## Whole-lung proteome of wild-type and Adh5 knockout mice 21 days after bleomycin or PBS

Bleomycin delivered into the airways injures the mouse lung and leads to fibrosis within about three weeks. It is a standard model of idiopathic pulmonary fibrosis. Adh5 encodes S-nitrosoglutathione reductase (GSNOR), which breaks down S-nitrosoglutathione and so limits protein S-nitrosylation. Lungs from wild-type and Adh5 knockout C57BL/6J mice given PBS or bleomycin were collected after 21 days and quantified as whole tissue with isobaric tags.

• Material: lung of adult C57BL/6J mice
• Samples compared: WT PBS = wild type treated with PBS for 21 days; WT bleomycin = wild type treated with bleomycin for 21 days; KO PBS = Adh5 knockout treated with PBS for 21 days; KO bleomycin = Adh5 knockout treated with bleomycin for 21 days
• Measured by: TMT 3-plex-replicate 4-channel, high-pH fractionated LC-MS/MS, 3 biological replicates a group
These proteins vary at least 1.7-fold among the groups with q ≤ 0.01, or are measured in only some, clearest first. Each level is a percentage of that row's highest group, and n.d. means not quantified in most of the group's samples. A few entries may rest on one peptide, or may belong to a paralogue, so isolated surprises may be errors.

| gene | accession | name | WT PBS | WT bleomycin | KO PBS | KO bleomycin |
| --- | --- | --- | --- | --- | --- | --- |
| P01725 | P01725 | Ig lambda-1 chain V region S178 | 25 | 100 | 29 | 49 |
| Mt2 | P02798 | Metallothionein-2 | 25 | 100 | 27 | 41 |
| Mt1 | P02802 | Metallothionein-1 | 23 | 100 | 25 | 41 |
| Serpina3b | Q8BYY9 | Serine protease inhibitor A3B | 31 | 100 | 36 | 39 |
| P01864 | P01864 | Ig gamma-2A chain C region secreted form | 30 | 100 | 42 | 52 |
| Fbln2 | P37889 | Fibulin-2 | 27 | 100 | 27 | 44 |
| Serpina3n | Q91WP6 | Serine protease inhibitor A3N | 32 | 100 | 35 | 48 |
| Tnc | Q80YX1 | Tenascin | 36 | 100 | 35 | 62 |
| P01631 | P01631 | Ig kappa chain V-II region 26-10 | 34 | 100 | 52 | 54 |
| F12 | Q80YC5 | Coagulation factor XII | 36 | 100 | 44 | 45 |
| Fn1 | P11276 | Fibronectin | 37 | 100 | 36 | 62 |
| Mmp2 | P33434 | 72 kDa type IV collagenase | 40 | 100 | 38 | 76 |
| Slc6a9 | P28571 | Sodium- and chloride-dependent glycine transporter 1 | 31 | 100 | 40 | 40 |
| P03987 | P03987 | Ig gamma-3 chain C region | 38 | 100 | 43 | 40 |
| P06330 | P06330 | Ig heavy chain V region AC38 205.12 | 33 | 100 | 59 | 66 |
| Ces1c | P23953 | Carboxylesterase 1C | 39 | 100 | 48 | 47 |
| Hrg | Q9ESB3 | Histidine-rich glycoprotein | 39 | 100 | 46 | 55 |
| Mdk | P12025 | Midkine | 39 | 100 | 40 | 71 |
| Igkc | P01837 | Immunoglobulin kappa constant | 39 | 100 | 49 | 56 |
| Alb | P07724 | Albumin | 40 | 100 | 49 | 48 |
| Hpgd | Q8VCC1 | 15-hydroxyprostaglandin dehydrogenase [NAD(+)] | 100 | 40 | 83 | 70 |
| Fetub | Q9QXC1 | Fetuin-B | 40 | 100 | 49 | 49 |
| Apoa4 | P06728 | Apolipoprotein A-IV | 40 | 100 | 48 | 49 |
| Col5a2 | Q3U962 | Collagen alpha-2(V) chain | 48 | 100 | 37 | 88 |
| Tspan7 | Q62283 | Tetraspanin-7 | 100 | 42 | 89 | 54 |
| Gpnmb | Q99P91 | Transmembrane glycoprotein NMB | 40 | 100 | 42 | 93 |
| Kng1 | O08677 | Kininogen-1 | 43 | 100 | 49 | 52 |
| Cbr2 | P08074 | Carbonyl reductase [NADPH] 2 | 88 | 43 | 100 | 53 |
| Tppp3 | Q9CRB6 | Tubulin polymerization-promoting protein family member 3 | 96 | 44 | 100 | 58 |
| Tf | Q921I1 | Serotransferrin | 44 | 100 | 50 | 48 |
| Cyp1a1 | P00184 | Cytochrome P450 1A1 | 100 | 44 | 100 | 44 |
| Arrdc2 | Q9D668 | Arrestin domain-containing protein 2 | 43 | 100 | 50 | 58 |
| Myl4 | P09541 | Myosin light chain 4 | 70 | 68 | 100 | 43 |
| Apoh | Q01339 | Beta-2-glycoprotein 1 | 44 | 100 | 49 | 52 |
| Cyp4b1 | Q64462 | Cytochrome P450 4B1 | 98 | 45 | 100 | 55 |
| Retnla | Q9EP95 | Resistin-like alpha | 34 | 100 | 34 | 72 |
| Fcgr2 | P08101 | Low affinity immunoglobulin gamma Fc region receptor II | 38 | 100 | 38 | 78 |
| Ighg2b | P01867 | Immunoglobulin heavy constant gamma 2B | 44 | 100 | 55 | 65 |
| Serpina1b | P22599 | Alpha-1-antitrypsin 1-2 | 44 | 100 | 57 | 53 |
| Fkbp10 | Q61576 | Peptidyl-prolyl cis-trans isomerase FKBP10 | 48 | 100 | 45 | 74 |
| Cfi | Q61129 | Complement factor I | 45 | 100 | 50 | 54 |
| Gc | P21614 | Vitamin D-binding protein | 45 | 100 | 52 | 53 |
| Tnnc1 | P19123 | Troponin C, slow skeletal and cardiac muscles | 73 | 64 | 100 | 45 |
| Ighg1 | P01868 | Ig gamma-1 chain C region secreted form | 45 | 100 | 60 | 70 |
| Inmt | P40936 | Indolethylamine N-methyltransferase | 82 | 46 | 100 | 55 |
| Col2a1 | P28481 | Collagen alpha-1(II) chain | 97 | 100 | 46 | 94 |
| Azgp1 | Q64726 | Zinc-alpha-2-glycoprotein | 46 | 100 | 54 | 51 |
| Ahsg | P29699 | Alpha-2-HS-glycoprotein | 44 | 100 | 49 | 48 |
| S100a4 | P07091 | Protein S100-A4 | 41 | 100 | 39 | 68 |
| C1qb | P14106 | Complement C1q subcomponent subunit B | 45 | 100 | 47 | 77 |
| Scgb3a1 | Q920D7 | Secretoglobin family 3A member 1 | 47 | 100 | 47 | 38 |
| Hpx | Q91X72 | Hemopexin | 48 | 100 | 47 | 46 |
| Spp1 | P10923 | Osteopontin | 36 | 100 | 37 | 46 |
| Crtap | Q9CYD3 | Cartilage-associated protein | 50 | 100 | 48 | 73 |
| Afm | O89020 | Afamin | 47 | 100 | 58 | 58 |
| Adh5 | P28474 | Alcohol dehydrogenase class-3 | 100 | 94 | 41 | 38 |
| P01747 | P01747 | Ig heavy chain V region 36-65 | 48 | 100 | 64 | 77 |
| Nnt | Q61941 | NAD(P) transhydrogenase, mitochondrial | 52 | 100 | 56 | 44 |
| Plg | P20918 | Plasminogen | 48 | 100 | 56 | 58 |
| Ltbp2 | O08999 | Latent-transforming growth factor beta-binding protein 2 | 48 | 100 | 47 | 89 |
| Bpifb1 | Q61114 | BPI fold-containing family B member 1 | 60 | 68 | 100 | 43 |
| P01786 | P01786 | Ig heavy chain V region MOPC 47A | 38 | 100 | 56 | 52 |
| Cfb | P04186 | Complement factor B | 50 | 100 | 53 | 56 |
| Cthrc1 | Q9D1D6 | Collagen triple helix repeat-containing protein 1 | 42 | 100 | 46 | 65 |
| Col12a1 | Q60847 | Collagen alpha-1(XII) chain | 52 | 100 | 50 | 77 |
| Fabp3 | P11404 | Fatty acid-binding protein, heart | 73 | 68 | 100 | 49 |
| Pon1 | P52430 | Serum paraoxonase/arylesterase 1 | 100 | 55 | 96 | 52 |
| Myl7 | Q9QVP4 | Myosin regulatory light chain 2, atrial isoform | 77 | 72 | 100 | 50 |
| Glod5 | Q9D8I3 | Glyoxalase domain-containing protein 5 | 49 | 100 | 56 | 71 |
| Tnni3 | P48787 | Troponin I, cardiac muscle | 79 | 66 | 100 | 50 |
| Dtx3l | Q3UIR3 | E3 ubiquitin-protein ligase DTX3L | 88 | 100 | 51 | 45 |
| Col3a1 | P08121 | Collagen alpha-1(III) chain | 60 | 100 | 51 | 80 |
| Serpina3m | Q03734 | Serine protease inhibitor A3M | 51 | 100 | 55 | 63 |
| Scgb1a1 | Q06318 | Uteroglobin | 100 | 53 | 98 | 62 |
| Brcc3dc | Q7M757 | Lys-63-specific deubiquitinase BRCC36-like | 100 | 52 | 95 | 73 |
| Ttr | P07309 | Transthyretin | 51 | 100 | 82 | 61 |
| Vtn | P29788 | Vitronectin | 52 | 100 | 57 | 60 |
| Cd5l | Q9QWK4 | CD5 antigen-like | 52 | 100 | 67 | 57 |
| Hbb-y | P02104 | Hemoglobin subunit epsilon-Y2 | 100 | 52 | 79 | 54 |
| Vps37b | Q8R0J7 | Vacuolar protein sorting-associated protein 37B | 99 | 41 | 100 | 37 |
| Ambp | Q07456 | Protein AMBP | 52 | 100 | 59 | 59 |
| Itih4 | A6X935 | Inter alpha-trypsin inhibitor, heavy chain 4 | 53 | 100 | 54 | 62 |
| Ocln | Q61146 | Occludin | 93 | 52 | 100 | 68 |
| Arg1 | Q61176 | Arginase-1 | 41 | 100 | 42 | 60 |
| Serpinf2 | Q61247 | Alpha-2-antiplasmin | 53 | 100 | 63 | 62 |
| Agt | P11859 | Angiotensinogen | 54 | 100 | 57 | 55 |
| F13a1 | Q8BH61 | Coagulation factor XIII A chain | 54 | 100 | 55 | 73 |
| Sult1d1 | Q3UZZ6 | Sulfotransferase 1 family member D1 | 84 | 76 | 100 | 52 |
| Srl | Q7TQ48 | Sarcalumenin | 77 | 81 | 100 | 53 |
| Tnnt2 | P50752 | Troponin T, cardiac muscle | 78 | 70 | 100 | 53 |
| Ctss | O70370 | Cathepsin S | 55 | 100 | 57 | 99 |
| Mme | Q61391 | Neprilysin | 100 | 54 | 95 | 63 |
| Gstm1 | P10649 | Glutathione S-transferase Mu 1 | 91 | 55 | 100 | 60 |
| Cavin2 | Q63918 | Caveolae-associated protein 2 | 97 | 54 | 100 | 71 |
| Ckap4 | Q8BMK4 | Cytoskeleton-associated protein 4 | 61 | 100 | 55 | 89 |
| Gsta3 | P30115 | Glutathione S-transferase A3 | 85 | 54 | 100 | 63 |
| Cyp2b10 | P12791 | Cytochrome P450 2B10 | 93 | 55 | 100 | 65 |
| Prg2 | Q61878 | Bone marrow proteoglycan | 61 | 82 | 54 | 100 |
| Cotl1 | Q9CQI6 | Coactosin-like protein | 63 | 100 | 55 | 95 |
| Serping1 | P97290 | Plasma protease C1 inhibitor | 55 | 100 | 61 | 60 |
| Hsd11b1 | P50172 | 11-beta-hydroxysteroid dehydrogenase 1 | 100 | 60 | 88 | 55 |
| Hp | Q61646 | Haptoglobin | 84 | 100 | 54 | 63 |
| Ca13 | Q9D6N1 | Carbonic anhydrase 13 | 54 | 100 | 61 | 76 |
| Gsta1 | P13745 | Glutathione S-transferase A1 | 92 | 51 | 100 | 56 |
| Mns1 | Q61884 | Meiosis-specific nuclear structural protein 1 | 88 | 55 | 100 | 71 |
| Myh6 | Q02566 | Myosin-6 | 85 | 79 | 100 | 55 |
| Mgst1 | Q91VS7 | Microsomal glutathione S-transferase 1 | 95 | 54 | 100 | 63 |
| Ear2 | P97425 | Eosinophil cationic protein 2 | 55 | 63 | 45 | 100 |
| Plvap | Q91VC4 | Plasmalemma vesicle-associated protein | 100 | 56 | 90 | 62 |
| Csrp2 | P97314 | Cysteine and glycine-rich protein 2 | 55 | 100 | 59 | 78 |
| Serpina1d | Q00897 | Alpha-1-antitrypsin 1-4 | 50 | 100 | 61 | 59 |
| Cp | Q61147 | Ceruloplasmin | 55 | 100 | 60 | 59 |
| Dpep1 | P31428 | Dipeptidase 1 | 94 | 53 | 100 | 68 |
| Basp1 | Q91XV3 | Brain acid soluble protein 1 | 58 | 100 | 57 | 83 |
| Itga2b | Q9QUM0 | Integrin alpha-IIb | 84 | 56 | 100 | 57 |
| Inhca | Q9DBD0 | Inhibitor of carbonic anhydrase | 56 | 100 | 64 | 58 |
| Aox3 | G3X982 | Aldehyde oxidase 3 | 99 | 57 | 100 | 63 |
| Cyp2f2 | P33267 | Cytochrome P450 2F2 | 100 | 57 | 100 | 65 |
| Aebp1 | Q640N1 | Adipocyte enhancer-binding protein 1 | 56 | 100 | 60 | 75 |
| Fmo2 | Q8K2I3 | Dimethylaniline monooxygenase [N-oxide-forming] 2 | 100 | 57 | 97 | 62 |
| Tgfbi | P82198 | Transforming growth factor-beta-induced protein ig-h3 | 61 | 100 | 56 | 71 |
| Ripor2 | Q80U16 | Rho family-interacting cell polarization regulator 2 | 34 | 100 | 46 | 44 |
| Ugt1a7 | Q6ZQM8 | UDP-glucuronosyltransferase 1A7 | 62 | 100 | 56 | 82 |
| Loxl2 | P58022 | Lysyl oxidase homolog 2 | 51 | 100 | 51 | 72 |
| Pgam2 | O70250 | Phosphoglycerate mutase 2 | 81 | 79 | 100 | 55 |
| Cfp | P11680 | Properdin | 57 | 100 | 60 | 63 |
| Sfn | O70456 | 14-3-3 protein sigma | 53 | 100 | 58 | 83 |
| Gpx7 | Q99LJ6 | Glutathione peroxidase 7 | 64 | 100 | 57 | 84 |
| Gnao1 | P18872 | Guanine nucleotide-binding protein G(o) subunit alpha | 100 | 57 | 99 | 67 |
| Fmo1 | P50285 | Flavin-containing monooxygenase 1 | 100 | 58 | 96 | 62 |
| Serpina6 | Q06770 | Corticosteroid-binding globulin | 56 | 100 | 64 | 63 |
| Pf4 | Q9Z126 | Platelet factor 4 | 82 | 59 | 100 | 57 |
| Fzd1 | O70421 | Frizzled-1 | 64 | 100 | 56 | 77 |
| Clca1 | Q9D7Z6 | Calcium-activated chloride channel regulator 1 | 57 | 68 | 100 | 53 |
| Actn3 | O88990 | Alpha-actinin-3 | 52 | 100 | 59 | 62 |
| Ctsd | P18242 | Cathepsin D | 55 | 100 | 54 | 92 |
| C8a | Q8K182 | Complement component C8 alpha chain | 58 | 100 | 69 | 59 |
| Itih2 | Q61703 | Inter-alpha-trypsin inhibitor heavy chain H2 | 51 | 100 | 62 | 63 |
| H2bc21 | Q64524 | Histone H2B type 2-E | 100 | 56 | 89 | 59 |
| Eno3 | P21550 | Beta-enolase | 78 | 75 | 100 | 57 |
| C3 | P01027 | Complement C3 | 58 | 100 | 62 | 66 |
| Jchain | P01592 | Immunoglobulin J chain | 57 | 100 | 69 | 66 |
| Mb | P04247 | Myoglobin | 80 | 75 | 100 | 57 |
| Lyve1 | Q8BHC0 | Lymphatic vessel endothelial hyaluronic acid receptor 1 | 100 | 57 | 91 | 62 |
| Apod | P51910 | Apolipoprotein D | 58 | 100 | 68 | 68 |
| Selenop | P70274 | Selenoprotein P | 49 | 100 | 53 | 54 |
| Csrp3 | P50462 | Cysteine and glycine-rich protein 3 | 74 | 82 | 100 | 58 |
| Orm1 | Q60590 | Alpha-1-acid glycoprotein 1 | 54 | 100 | 56 | 55 |
| Col1a2 | Q01149 | Collagen alpha-2(I) chain | 69 | 100 | 57 | 74 |
| Serpina1e | Q00898 | Alpha-1-antitrypsin 1-5 | 61 | 100 | 67 | 47 |
| Emp2 | O88662 | Epithelial membrane protein 2 | 95 | 53 | 100 | 66 |
| C8b | Q8BH35 | Complement component C8 beta chain | 56 | 100 | 66 | 59 |
| Cyp2a5 | P20852 | Cytochrome P450 2A5 | 82 | 64 | 100 | 54 |
| P18528 | P18528 | Ig heavy chain V region 6.96 | 55 | 100 | 56 | 67 |
| Fmo3 | P97501 | Flavin-containing monooxygenase 3 | 91 | 60 | 100 | 55 |
| Ccdc40 | Q8BI79 | Coiled-coil domain-containing protein 40 | 74 | 38 | 100 | 43 |
| Serpina1a | P07758 | Alpha-1-antitrypsin 1-1 | 52 | 100 | 63 | 57 |
| Ednrb | P48302 | Endothelin receptor type B | 90 | 57 | 100 | 75 |
| Fstl1 | Q62356 | Follistatin-related protein 1 | 45 | 100 | 45 | 66 |
| Trpm5 | Q9JJH7 | Transient receptor potential cation channel subfamily M member 5 | 57 | 100 | 69 | 90 |
| Casq2 | O09161 | Calsequestrin-2 | 76 | 83 | 100 | 55 |
| Itih3 | Q61704 | Inter-alpha-trypsin inhibitor heavy chain H3 | 56 | 100 | 63 | 63 |
| Gatm | Q9D964 | Glycine amidinotransferase, mitochondrial | 56 | 100 | 57 | 92 |
| Cpt1b | Q924X2 | Carnitine O-palmitoyltransferase 1, muscle isoform | 79 | 73 | 100 | 57 |
| Lgmn | O89017 | Legumain | 58 | 100 | 56 | 79 |
| Bid | P70444 | BH3-interacting domain death agonist | 52 | 100 | 59 | 56 |

Proteins that peak in bleomycin-treated wild-type lungs include extracellular matrix and fibrosis-associated proteins such as fibronectin, tenascin, Mmp2, Cthrc1 and fibrillar collagens, and all of these sit lower in bleomycin-treated knockout lungs. The same group also shows higher metallothioneins, Serpina3n, immunoglobulins and plasma proteins such as albumin, transferrin and kininogen. These more likely reflect vascular leak and inflammation in the injured lung than local synthesis.